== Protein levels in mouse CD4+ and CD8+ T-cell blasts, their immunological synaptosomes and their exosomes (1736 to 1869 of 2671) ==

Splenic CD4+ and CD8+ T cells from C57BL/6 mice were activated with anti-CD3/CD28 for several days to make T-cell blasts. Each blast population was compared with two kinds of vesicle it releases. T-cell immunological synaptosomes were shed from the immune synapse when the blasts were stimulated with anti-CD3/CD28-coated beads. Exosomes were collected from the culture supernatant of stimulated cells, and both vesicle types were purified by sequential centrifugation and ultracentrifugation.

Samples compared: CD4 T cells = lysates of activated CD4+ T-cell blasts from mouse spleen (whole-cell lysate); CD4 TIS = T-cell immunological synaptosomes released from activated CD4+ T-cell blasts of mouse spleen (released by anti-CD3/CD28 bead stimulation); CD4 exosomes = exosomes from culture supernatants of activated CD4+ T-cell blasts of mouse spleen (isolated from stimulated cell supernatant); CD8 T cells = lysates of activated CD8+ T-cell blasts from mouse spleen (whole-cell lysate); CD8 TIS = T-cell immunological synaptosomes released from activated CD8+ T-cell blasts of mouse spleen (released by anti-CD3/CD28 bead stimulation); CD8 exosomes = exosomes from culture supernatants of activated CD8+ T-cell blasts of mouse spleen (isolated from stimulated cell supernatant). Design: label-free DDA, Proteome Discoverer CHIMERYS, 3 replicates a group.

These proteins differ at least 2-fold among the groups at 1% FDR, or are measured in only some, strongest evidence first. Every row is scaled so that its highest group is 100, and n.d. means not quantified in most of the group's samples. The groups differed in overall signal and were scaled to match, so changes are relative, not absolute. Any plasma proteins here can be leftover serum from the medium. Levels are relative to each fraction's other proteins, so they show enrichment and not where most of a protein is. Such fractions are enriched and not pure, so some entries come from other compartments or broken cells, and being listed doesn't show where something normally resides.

Ywhae (14-3-3 protein epsilon): CD4 T cells = 24, CD4 TIS = 71, CD4 exosomes = 77, CD8 T cells = 25, CD8 TIS = 100, CD8 exosomes = 50; Prpf31 (U4/U6 small nuclear ribonucleoprotein Prp31): CD4 T cells = 100, CD4 TIS = n.d., CD4 exosomes = n.d., CD8 T cells = 97, CD8 TIS = 25, CD8 exosomes = 14; Qars1 (Glutamine--tRNA ligase): CD4 T cells = 96, CD4 TIS = 14, CD4 exosomes = 16, CD8 T cells = 100, CD8 TIS = 34, CD8 exosomes = 33; Ncbp2 (Nuclear cap-binding protein subunit 2): CD4 T cells = 95, CD4 TIS = n.d., CD4 exosomes = 31, CD8 T cells = 100, CD8 TIS = 30, CD8 exosomes = 15; Zdhhc18 (Palmitoyltransferase ZDHHC18): CD4 T cells = n.d., CD4 TIS = 100, CD4 exosomes = 6, CD8 T cells = n.d., CD8 TIS = 22, CD8 exosomes = 54; Flnb (Filamin-B): CD4 T cells = 35, CD4 TIS = 100, CD4 exosomes = 11, CD8 T cells = 34, CD8 TIS = 26, CD8 exosomes = 93; Snw1 (SNW domain-containing protein 1): CD4 T cells = 100, CD4 TIS = 13, CD4 exosomes = 26, CD8 T cells = 100, CD8 TIS = 25, CD8 exosomes = 17; Slc25a24 (Mitochondrial adenyl nucleotide antiporter SLC25A24): CD4 T cells = 100, CD4 TIS = n.d., CD4 exosomes = n.d., CD8 T cells = 23, CD8 TIS = n.d., CD8 exosomes = n.d.; Scfd1 (Sec1 family domain-containing protein 1): CD4 T cells = 71, CD4 TIS = 9, CD4 exosomes = 100, CD8 T cells = 84, CD8 TIS = n.d., CD8 exosomes = 49; Pptc7 (Protein phosphatase PTC7 homolog): CD4 T cells = 28, CD4 TIS = n.d., CD4 exosomes = n.d., CD8 T cells = 17, CD8 TIS = n.d., CD8 exosomes = 100; Znrd2 (Protein ZNRD2): CD4 T cells = 100, CD4 TIS = 43, CD4 exosomes = 8, CD8 T cells = 94, CD8 TIS = 11, CD8 exosomes = n.d.; Hectd1 (E3 ubiquitin-protein ligase HECTD1): CD4 T cells = 72, CD4 TIS = 100, CD4 exosomes = 21, CD8 T cells = 77, CD8 TIS = 53, CD8 exosomes = 38; Bak1 (Bcl-2 homologous antagonist/killer): CD4 T cells = 84, CD4 TIS = 12, CD4 exosomes = n.d., CD8 T cells = 100, CD8 TIS = 15, CD8 exosomes = n.d.; Eif2s2 (Eukaryotic translation initiation factor 2 subunit 2): CD4 T cells = 88, CD4 TIS = 21, CD4 exosomes = 27, CD8 T cells = 100, CD8 TIS = 31, CD8 exosomes = 33; Tsfm (Elongation factor Ts, mitochondrial): CD4 T cells = 54, CD4 TIS = 11, CD4 exosomes = 80, CD8 T cells = 71, CD8 TIS = 100, CD8 exosomes = n.d.; Trim28 (Transcription intermediary factor 1-beta): CD4 T cells = 100, CD4 TIS = 18, CD4 exosomes = 20, CD8 T cells = 85, CD8 TIS = 6, CD8 exosomes = 38; Farp1 (FERM, ARHGEF and pleckstrin domain-containing protein 1): CD4 T cells = n.d., CD4 TIS = 100, CD4 exosomes = 71, CD8 T cells = n.d., CD8 TIS = 33, CD8 exosomes = 10; Usp14 (Ubiquitin carboxyl-terminal hydrolase 14): CD4 T cells = 99, CD4 TIS = 49, CD4 exosomes = 14, CD8 T cells = 100, CD8 TIS = 16, CD8 exosomes = 51; Pabpn1 (Polyadenylate-binding protein 2): CD4 T cells = 94, CD4 TIS = n.d., CD4 exosomes = n.d., CD8 T cells = 100, CD8 TIS = n.d., CD8 exosomes = 14; Trex1 (Three-prime repair exonuclease 1): CD4 T cells = 25, CD4 TIS = n.d., CD4 exosomes = n.d., CD8 T cells = 43, CD8 TIS = n.d., CD8 exosomes = 100; Rtcb (RNA-splicing ligase RtcB homolog): CD4 T cells = 89, CD4 TIS = 44, CD4 exosomes = 26, CD8 T cells = 100, CD8 TIS = 45, CD8 exosomes = 90; Igtp (Immunity-related GTPase family M protein 3): CD4 T cells = 53, CD4 TIS = 20, CD4 exosomes = 61, CD8 T cells = 75, CD8 TIS = 100, CD8 exosomes = 27; Ranbp2 (E3 SUMO-protein ligase RanBP2): CD4 T cells = 92, CD4 TIS = 18, CD4 exosomes = 17, CD8 T cells = 100, CD8 TIS = 29, CD8 exosomes = 14; Pfdn1 (Prefoldin subunit 1): CD4 T cells = 80, CD4 TIS = 88, CD4 exosomes = n.d., CD8 T cells = 100, CD8 TIS = n.d., CD8 exosomes = 20.
Srpra (Signal recognition particle receptor subunit alpha): CD4 T cells = 21, CD4 TIS = 7, CD4 exosomes = 100, CD8 T cells = 33, CD8 TIS = 57, CD8 exosomes = 29; Rps3 (Small ribosomal subunit protein uS3): CD4 T cells = 98, CD4 TIS = 34, CD4 exosomes = 30, CD8 T cells = 100, CD8 TIS = 33, CD8 exosomes = 56; Vps26a (Vacuolar protein sorting-associated protein 26A): CD4 T cells = 90, CD4 TIS = 99, CD4 exosomes = 13, CD8 T cells = 74, CD8 TIS = 23, CD8 exosomes = 100; Cox5a (Cytochrome c oxidase subunit 5A, mitochondrial): CD4 T cells = 100, CD4 TIS = n.d., CD4 exosomes = 5, CD8 T cells = 87, CD8 TIS = 16, CD8 exosomes = n.d.; Vav1 (Proto-oncogene vav): CD4 T cells = 45, CD4 TIS = 100, CD4 exosomes = 56, CD8 T cells = 45, CD8 TIS = 99, CD8 exosomes = 23; Sirt7 (NAD-dependent protein deacetylase sirtuin-7): CD4 T cells = 15, CD4 TIS = 26, CD4 exosomes = 99, CD8 T cells = 14, CD8 TIS = 100, CD8 exosomes = 16; Taldo1 (Transaldolase): CD4 T cells = 64, CD4 TIS = 17, CD4 exosomes = 100, CD8 T cells = 63, CD8 TIS = 64, CD8 exosomes = 30; Mtdh (Protein LYRIC): CD4 T cells = 97, CD4 TIS = 33, CD4 exosomes = 25, CD8 T cells = 100, CD8 TIS = 15, CD8 exosomes = 17; Ccs (Copper chaperone for superoxide dismutase): CD4 T cells = 54, CD4 TIS = 100, CD4 exosomes = 19, CD8 T cells = 23, CD8 TIS = 15, CD8 exosomes = 77; Ddx10 (Probable ATP-dependent RNA helicase DDX10): CD4 T cells = 10, CD4 TIS = 7, CD4 exosomes = 60, CD8 T cells = 11, CD8 TIS = 100, CD8 exosomes = 25; Vars1 (Valine--tRNA ligase): CD4 T cells = 24, CD4 TIS = 31, CD4 exosomes = 82, CD8 T cells = 25, CD8 TIS = 100, CD8 exosomes = 33; RtcA (RNA 3'-terminal phosphate cyclase): CD4 T cells = 99, CD4 TIS = 35, CD4 exosomes = n.d., CD8 T cells = 100, CD8 TIS = n.d., CD8 exosomes = 10; Nf1 (Neurofibromin): CD4 T cells = n.d., CD4 TIS = n.d., CD4 exosomes = n.d., CD8 T cells = 15, CD8 TIS = n.d., CD8 exosomes = 100; Rassf2 (Ras association domain-containing protein 2): CD4 T cells = 37, CD4 TIS = 81, CD4 exosomes = 9, CD8 T cells = 21, CD8 TIS = 14, CD8 exosomes = 100; Hk2 (Hexokinase-2): CD4 T cells = 63, CD4 TIS = 21, CD4 exosomes = 35, CD8 T cells = 100, CD8 TIS = 58, CD8 exosomes = 25; Cnpy2 (Protein canopy homolog 2): CD4 T cells = 46, CD4 TIS = n.d., CD4 exosomes = 100, CD8 T cells = 50, CD8 TIS = 17, CD8 exosomes = n.d.; Syncrip (Heterogeneous nuclear ribonucleoprotein Q): CD4 T cells = 54, CD4 TIS = 29, CD4 exosomes = 51, CD8 T cells = 45, CD8 TIS = 13, CD8 exosomes = 100; Nosip (Nitric oxide synthase-interacting protein): CD4 T cells = 100, CD4 TIS = n.d., CD4 exosomes = 17, CD8 T cells = 86, CD8 TIS = 30, CD8 exosomes = n.d.; Sf3b3 (Splicing factor 3B subunit 3): CD4 T cells = 100, CD4 TIS = 30, CD4 exosomes = 25, CD8 T cells = 89, CD8 TIS = 32, CD8 exosomes = 42; Bcor (BCL-6 corepressor): CD4 T cells = 17, CD4 TIS = n.d., CD4 exosomes = n.d., CD8 T cells = 16, CD8 TIS = n.d., CD8 exosomes = 100; Pak1ip1 (p21-activated protein kinase-interacting protein 1): CD4 T cells = 88, CD4 TIS = n.d., CD4 exosomes = 20, CD8 T cells = 100, CD8 TIS = 32, CD8 exosomes = 10; Ldb1 (LIM domain-binding protein 1): CD4 T cells = 16, CD4 TIS = 100, CD4 exosomes = n.d., CD8 T cells = 8, CD8 TIS = 18, CD8 exosomes = 91; Ppp6r3 (Serine/threonine-protein phosphatase 6 regulatory subunit 3): CD4 T cells = 100, CD4 TIS = 44, CD4 exosomes = 12, CD8 T cells = 89, CD8 TIS = 31, CD8 exosomes = 50; Ppp1cc (Serine/threonine-protein phosphatase PP1-gamma catalytic subunit): CD4 T cells = 33, CD4 TIS = 100, CD4 exosomes = 35, CD8 T cells = 27, CD8 TIS = 45, CD8 exosomes = 71.
Eif3f (Eukaryotic translation initiation factor 3 subunit F): CD4 T cells = 92, CD4 TIS = 28, CD4 exosomes = 20, CD8 T cells = 100, CD8 TIS = 17, CD8 exosomes = 91; Rgs10 (Regulator of G-protein signaling 10): CD4 T cells = 15, CD4 TIS = 100, CD4 exosomes = n.d., CD8 T cells = 12, CD8 TIS = n.d., CD8 exosomes = 57; H2-Ab1 (H-2 class II histocompatibility antigen, A beta chain): CD4 T cells = 9, CD4 TIS = 54, CD4 exosomes = 100, CD8 T cells = 12, CD8 TIS = n.d., CD8 exosomes = n.d.; Eps15 (Epidermal growth factor receptor substrate 15): CD4 T cells = 26, CD4 TIS = 63, CD4 exosomes = 9, CD8 T cells = 19, CD8 TIS = 100, CD8 exosomes = 11; Csnk1a1 (Casein kinase I isoform alpha): CD4 T cells = 20, CD4 TIS = 36, CD4 exosomes = 18, CD8 T cells = 19, CD8 TIS = 21, CD8 exosomes = 100; Stn1 (CST complex subunit STN1): CD4 T cells = 100, CD4 TIS = n.d., CD4 exosomes = 9, CD8 T cells = 49, CD8 TIS = 16, CD8 exosomes = n.d.; Bub3 (Mitotic checkpoint protein BUB3): CD4 T cells = 100, CD4 TIS = 20, CD4 exosomes = 88, CD8 T cells = 93, CD8 TIS = 47, CD8 exosomes = 43; Mmut (Methylmalonyl-CoA mutase, mitochondrial): CD4 T cells = 10, CD4 TIS = 51, CD4 exosomes = 100, CD8 T cells = 20, CD8 TIS = 54, CD8 exosomes = n.d.; Srp54 (Signal recognition particle subunit SRP54): CD4 T cells = 18, CD4 TIS = 40, CD4 exosomes = 81, CD8 T cells = 22, CD8 TIS = 100, CD8 exosomes = 16; Wdr76 (WD repeat-containing protein 76): CD4 T cells = 100, CD4 TIS = n.d., CD4 exosomes = 14, CD8 T cells = 83, CD8 TIS = 26, CD8 exosomes = 58; Psme2 (Proteasome activator complex subunit 2): CD4 T cells = 31, CD4 TIS = 21, CD4 exosomes = 100, CD8 T cells = 39, CD8 TIS = 42, CD8 exosomes = 33; Camk2d (Calcium/calmodulin-dependent protein kinase type II subunit delta): CD4 T cells = 100, CD4 TIS = 52, CD4 exosomes = 20, CD8 T cells = 79, CD8 TIS = 39, CD8 exosomes = 43; Smarcc2 (SWI/SNF complex subunit SMARCC2): CD4 T cells = 92, CD4 TIS = 100, CD4 exosomes = 22, CD8 T cells = 99, CD8 TIS = 13, CD8 exosomes = 71; Gch1 (GTP cyclohydrolase 1): CD4 T cells = 19, CD4 TIS = 48, CD4 exosomes = n.d., CD8 T cells = 38, CD8 TIS = 100, CD8 exosomes = 37; Adi1 (Acireductone dioxygenase): CD4 T cells = 17, CD4 TIS = 40, CD4 exosomes = 100, CD8 T cells = 14, CD8 TIS = 60, CD8 exosomes = 23; Sp100 (Nuclear autoantigen Sp-100): CD4 T cells = 100, CD4 TIS = 5, CD4 exosomes = 21, CD8 T cells = 67, CD8 TIS = 9, CD8 exosomes = n.d.; Bcat1 (Branched-chain-amino-acid aminotransferase, cytosolic): CD4 T cells = 30, CD4 TIS = 43, CD4 exosomes = 19, CD8 T cells = 73, CD8 TIS = 55, CD8 exosomes = 100; Ybx1 (Y-box-binding protein 1): CD4 T cells = 68, CD4 TIS = 11, CD4 exosomes = 27, CD8 T cells = 100, CD8 TIS = 20, CD8 exosomes = 59; Sec61b (Protein transport protein Sec61 subunit beta): CD4 T cells = 98, CD4 TIS = 15, CD4 exosomes = 43, CD8 T cells = 100, CD8 TIS = 29, CD8 exosomes = 27; Tpm3 (Tropomyosin alpha-3 chain): CD4 T cells = 27, CD4 TIS = 85, CD4 exosomes = 75, CD8 T cells = 37, CD8 TIS = 100, CD8 exosomes = 37; Crabp2 (Cellular retinoic acid-binding protein 2): CD4 T cells = n.d., CD4 TIS = n.d., CD4 exosomes = 100, CD8 T cells = 10, CD8 TIS = n.d., CD8 exosomes = n.d.; Rps27 (Small ribosomal subunit protein eS27): CD4 T cells = 74, CD4 TIS = 22, CD4 exosomes = 92, CD8 T cells = 94, CD8 TIS = 100, CD8 exosomes = 36; Tmem154 (Transmembrane protein 154): CD4 T cells = n.d., CD4 TIS = 100, CD4 exosomes = 6, CD8 T cells = n.d., CD8 TIS = 9, CD8 exosomes = 23; Sdhb (Succinate dehydrogenase [ubiquinone] iron-sulfur subunit, mitochondrial): CD4 T cells = 100, CD4 TIS = 30, CD4 exosomes = 8, CD8 T cells = 76, CD8 TIS = 9, CD8 exosomes = 8.
Nop2 (28S rRNA (cytosine-C(5))-methyltransferase): CD4 T cells = 100, CD4 TIS = n.d., CD4 exosomes = 11, CD8 T cells = 90, CD8 TIS = 16, CD8 exosomes = 42; Dctn2 (Dynactin subunit 2): CD4 T cells = 98, CD4 TIS = 19, CD4 exosomes = 23, CD8 T cells = 100, CD8 TIS = 34, CD8 exosomes = 71; Wdr46 (WD repeat-containing protein 46): CD4 T cells = 99, CD4 TIS = 51, CD4 exosomes = 11, CD8 T cells = 100, CD8 TIS = n.d., CD8 exosomes = 19; St13 (Hsc70-interacting protein): CD4 T cells = 34, CD4 TIS = 38, CD4 exosomes = 23, CD8 T cells = 37, CD8 TIS = 17, CD8 exosomes = 100; Ap1b1 (AP-1 complex subunit beta-1): CD4 T cells = 36, CD4 TIS = 64, CD4 exosomes = 73, CD8 T cells = 31, CD8 TIS = 70, CD8 exosomes = 100; Rsu1 (Ras suppressor protein 1): CD4 T cells = 22, CD4 TIS = 100, CD4 exosomes = 32, CD8 T cells = 16, CD8 TIS = 57, CD8 exosomes = 37; Rfc2 (Replication factor C subunit 2): CD4 T cells = 100, CD4 TIS = 20, CD4 exosomes = 23, CD8 T cells = 87, CD8 TIS = 43, CD8 exosomes = n.d.; Cyc1 (Cytochrome c1, heme protein, mitochondrial): CD4 T cells = 93, CD4 TIS = 39, CD4 exosomes = 22, CD8 T cells = 100, CD8 TIS = 26, CD8 exosomes = 24; Rprd1b (Regulation of nuclear pre-mRNA domain-containing protein 1B): CD4 T cells = 100, CD4 TIS = 35, CD4 exosomes = 32, CD8 T cells = 82, CD8 TIS = 10, CD8 exosomes = 93; Tjp2 (Tight junction protein 2): CD4 T cells = 43, CD4 TIS = 17, CD4 exosomes = n.d., CD8 T cells = 100, CD8 TIS = 25, CD8 exosomes = 36; Gnl3 (Guanine nucleotide-binding protein-like 3): CD4 T cells = 100, CD4 TIS = 23, CD4 exosomes = 95, CD8 T cells = 99, CD8 TIS = 94, CD8 exosomes = 46; Hspa5 (Endoplasmic reticulum chaperone BiP): CD4 T cells = 75, CD4 TIS = 27, CD4 exosomes = 100, CD8 T cells = 99, CD8 TIS = 56, CD8 exosomes = 48; Mesd (LRP chaperone MESD): CD4 T cells = 24, CD4 TIS = 12, CD4 exosomes = 100, CD8 T cells = 28, CD8 TIS = 19, CD8 exosomes = 33; Stat3 (Signal transducer and activator of transcription 3): CD4 T cells = 56, CD4 TIS = 54, CD4 exosomes = 21, CD8 T cells = 100, CD8 TIS = 30, CD8 exosomes = 77; Arl6ip5 (PRA1 family protein 3): CD4 T cells = 27, CD4 TIS = 20, CD4 exosomes = 100, CD8 T cells = 30, CD8 TIS = 55, CD8 exosomes = 23; Birc6 (Dual E2 ubiquitin-conjugating enzyme/E3 ubiquitin-protein ligase BIRC6): CD4 T cells = 34, CD4 TIS = 100, CD4 exosomes = 19, CD8 T cells = 47, CD8 TIS = 18, CD8 exosomes = 85; Wbp2 (WW domain-binding protein 2): CD4 T cells = 11, CD4 TIS = 32, CD4 exosomes = 100, CD8 T cells = 9, CD8 TIS = 32, CD8 exosomes = 22; Dnm2 (Dynamin-2): CD4 T cells = 30, CD4 TIS = 68, CD4 exosomes = 100, CD8 T cells = 24, CD8 TIS = 32, CD8 exosomes = 58; Ireb2 (Iron-responsive element-binding protein 2): CD4 T cells = n.d., CD4 TIS = 24, CD4 exosomes = n.d., CD8 T cells = 100, CD8 TIS = 11, CD8 exosomes = n.d.; Kif20b (Kinesin-like protein KIF20B): CD4 T cells = 13, CD4 TIS = n.d., CD4 exosomes = 67, CD8 T cells = n.d., CD8 TIS = 100, CD8 exosomes = 20; Rab9a (Ras-related protein Rab-9A): CD4 T cells = 8, CD4 TIS = 100, CD4 exosomes = 21, CD8 T cells = n.d., CD8 TIS = 28, CD8 exosomes = 32; Eif3h (Eukaryotic translation initiation factor 3 subunit H): CD4 T cells = 86, CD4 TIS = 24, CD4 exosomes = 90, CD8 T cells = 100, CD8 TIS = 94, CD8 exosomes = 66; Dazap1 (DAZ-associated protein 1): CD4 T cells = 100, CD4 TIS = 19, CD4 exosomes = 37, CD8 T cells = 92, CD8 TIS = 57, CD8 exosomes = 26; Hdac7 (Histone deacetylase 7): CD4 T cells = 39, CD4 TIS = 100, CD4 exosomes = 9, CD8 T cells = 32, CD8 TIS = 34, CD8 exosomes = 78.
Nploc4 (Nuclear protein localization protein 4 homolog): CD4 T cells = 37, CD4 TIS = 100, CD4 exosomes = 24, CD8 T cells = 28, CD8 TIS = 30, CD8 exosomes = 21; Etfdh (Electron transfer flavoprotein-ubiquinone oxidoreductase, mitochondrial): CD4 T cells = 100, CD4 TIS = 31, CD4 exosomes = n.d., CD8 T cells = 32, CD8 TIS = 9, CD8 exosomes = 25; Map1s (Microtubule-associated protein 1S): CD4 T cells = 100, CD4 TIS = 20, CD4 exosomes = 16, CD8 T cells = 94, CD8 TIS = 26, CD8 exosomes = 17; Psme1 (Proteasome activator complex subunit 1): CD4 T cells = 89, CD4 TIS = 56, CD4 exosomes = 44, CD8 T cells = 100, CD8 TIS = 26, CD8 exosomes = 89; Slc5a6 (Sodium-dependent multivitamin transporter): CD4 T cells = n.d., CD4 TIS = 56, CD4 exosomes = n.d., CD8 T cells = n.d., CD8 TIS = 11, CD8 exosomes = 100; Prex1 (Phosphatidylinositol 3,4,5-trisphosphate-dependent Rac exchanger 1 protein): CD4 T cells = 93, CD4 TIS = 81, CD4 exosomes = 12, CD8 T cells = 100, CD8 TIS = 68, CD8 exosomes = 89; Slc29a2 (Equilibrative nucleoside transporter 2): CD4 T cells = n.d., CD4 TIS = 19, CD4 exosomes = 52, CD8 T cells = n.d., CD8 TIS = 100, CD8 exosomes = 15; Paics (Bifunctional phosphoribosylaminoimidazole carboxylase/phosphoribosylaminoimidazole succinocarboxamide synthetase): CD4 T cells = 100, CD4 TIS = 94, CD4 exosomes = 23, CD8 T cells = 90, CD8 TIS = 42, CD8 exosomes = 85; Chmp1b2 (Charged multivesicular body protein 1B2): CD4 T cells = n.d., CD4 TIS = 22, CD4 exosomes = 100, CD8 T cells = n.d., CD8 TIS = 49, CD8 exosomes = 12; Cdk11b (Cyclin-dependent kinase 11B): CD4 T cells = 39, CD4 TIS = 60, CD4 exosomes = 36, CD8 T cells = 33, CD8 TIS = 100, CD8 exosomes = 16; Rps16 (Small ribosomal subunit protein uS9): CD4 T cells = 89, CD4 TIS = 28, CD4 exosomes = 57, CD8 T cells = 100, CD8 TIS = 49, CD8 exosomes = 76; Meak7 (MTOR-associated protein MEAK7): CD4 T cells = n.d., CD4 TIS = n.d., CD4 exosomes = n.d., CD8 T cells = 15, CD8 TIS = n.d., CD8 exosomes = 100; Acaca (Acetyl-CoA carboxylase 1): CD4 T cells = 73, CD4 TIS = 85, CD4 exosomes = 23, CD8 T cells = 100, CD8 TIS = 35, CD8 exosomes = 91; Gbp6 (Guanylate-binding protein 6): CD4 T cells = 25, CD4 TIS = 87, CD4 exosomes = 97, CD8 T cells = 53, CD8 TIS = 100, CD8 exosomes = 86; Gusb (Beta-glucuronidase): CD4 T cells = 18, CD4 TIS = 100, CD4 exosomes = 32, CD8 T cells = 12, CD8 TIS = 31, CD8 exosomes = 34; Gcn1 (Stalled ribosome sensor GCN1): CD4 T cells = 25, CD4 TIS = 31, CD4 exosomes = 100, CD8 T cells = 27, CD8 TIS = 69, CD8 exosomes = 37; Pfdn5 (Prefoldin subunit 5): CD4 T cells = 98, CD4 TIS = n.d., CD4 exosomes = n.d., CD8 T cells = 100, CD8 TIS = n.d., CD8 exosomes = 17; Tbl1xr1 (F-box-like/WD repeat-containing protein TBL1XR1): CD4 T cells = 92, CD4 TIS = 49, CD4 exosomes = 37, CD8 T cells = 100, CD8 TIS = 32, CD8 exosomes = 17; Alad (Delta-aminolevulinic acid dehydratase): CD4 T cells = 29, CD4 TIS = 23, CD4 exosomes = 20, CD8 T cells = 50, CD8 TIS = 22, CD8 exosomes = 100; Nr4a1 (Nuclear receptor subfamily 4 group A member 1): CD4 T cells = 100, CD4 TIS = 15, CD4 exosomes = n.d., CD8 T cells = n.d., CD8 TIS = n.d., CD8 exosomes = n.d.; Prpf40a (Pre-mRNA-processing factor 40 homolog A): CD4 T cells = 100, CD4 TIS = 26, CD4 exosomes = 44, CD8 T cells = 99, CD8 TIS = 40, CD8 exosomes = 66; Mlec (Malectin): CD4 T cells = 100, CD4 TIS = 50, CD4 exosomes = 47, CD8 T cells = 73, CD8 TIS = 11, CD8 exosomes = 87; Inpp1 (Inositol polyphosphate 1-phosphatase): CD4 T cells = 100, CD4 TIS = 12, CD4 exosomes = 72, CD8 T cells = 51, CD8 TIS = n.d., CD8 exosomes = 66; Farsa (Phenylalanine--tRNA ligase alpha subunit): CD4 T cells = 99, CD4 TIS = 31, CD4 exosomes = 15, CD8 T cells = 100, CD8 TIS = 19, CD8 exosomes = 96.
Shmt1 (Serine hydroxymethyltransferase, cytosolic): CD4 T cells = 53, CD4 TIS = 37, CD4 exosomes = 25, CD8 T cells = 79, CD8 TIS = 30, CD8 exosomes = 100; Ctdsp1 (Carboxy-terminal domain RNA polymerase II polypeptide A small phosphatase 1): CD4 T cells = n.d., CD4 TIS = 100, CD4 exosomes = n.d., CD8 T cells = n.d., CD8 TIS = 6, CD8 exosomes = 16; Sms (Spermine synthase): CD4 T cells = 80, CD4 TIS = 57, CD4 exosomes = 13, CD8 T cells = 100, CD8 TIS = 90, CD8 exosomes = 88; Rela (Transcription factor p65): CD4 T cells = 69, CD4 TIS = 42, CD4 exosomes = 100, CD8 T cells = 65, CD8 TIS = 89, CD8 exosomes = 20; Rxra (Retinoic acid receptor RXR-alpha): CD4 T cells = n.d., CD4 TIS = 100, CD4 exosomes = 14, CD8 T cells = n.d., CD8 TIS = n.d., CD8 exosomes = 57; Guk1 (Guanylate kinase): CD4 T cells = 96, CD4 TIS = 91, CD4 exosomes = 20, CD8 T cells = 100, CD8 TIS = 28, CD8 exosomes = 90; Ambra1 (Activating molecule in BECN1-regulated autophagy protein 1): CD4 T cells = 11, CD4 TIS = 43, CD4 exosomes = n.d., CD8 T cells = 13, CD8 TIS = 100, CD8 exosomes = n.d.; Parn (Poly(A)-specific ribonuclease PARN): CD4 T cells = 100, CD4 TIS = 17, CD4 exosomes = n.d., CD8 T cells = 84, CD8 TIS = 51, CD8 exosomes = 47; Ints14 (Integrator complex subunit 14): CD4 T cells = 20, CD4 TIS = 100, CD4 exosomes = 14, CD8 T cells = 20, CD8 TIS = 39, CD8 exosomes = 30; Psma5 (Proteasome subunit alpha type-5): CD4 T cells = 81, CD4 TIS = 27, CD4 exosomes = 77, CD8 T cells = 100, CD8 TIS = 49, CD8 exosomes = 74; Lsm8 (U6 snRNA-associated Sm-like protein LSm8): CD4 T cells = 91, CD4 TIS = n.d., CD4 exosomes = n.d., CD8 T cells = 100, CD8 TIS = n.d., CD8 exosomes = 17; Lcp2 (Lymphocyte cytosolic protein 2): CD4 T cells = 22, CD4 TIS = 100, CD4 exosomes = 18, CD8 T cells = 23, CD8 TIS = 25, CD8 exosomes = 20; Ywhab (14-3-3 protein beta/alpha): CD4 T cells = 42, CD4 TIS = 100, CD4 exosomes = 72, CD8 T cells = 30, CD8 TIS = 83, CD8 exosomes = 52; Ece1 (Endothelin-converting enzyme 1): CD4 T cells = n.d., CD4 TIS = 79, CD4 exosomes = 37, CD8 T cells = 13, CD8 TIS = n.d., CD8 exosomes = 100.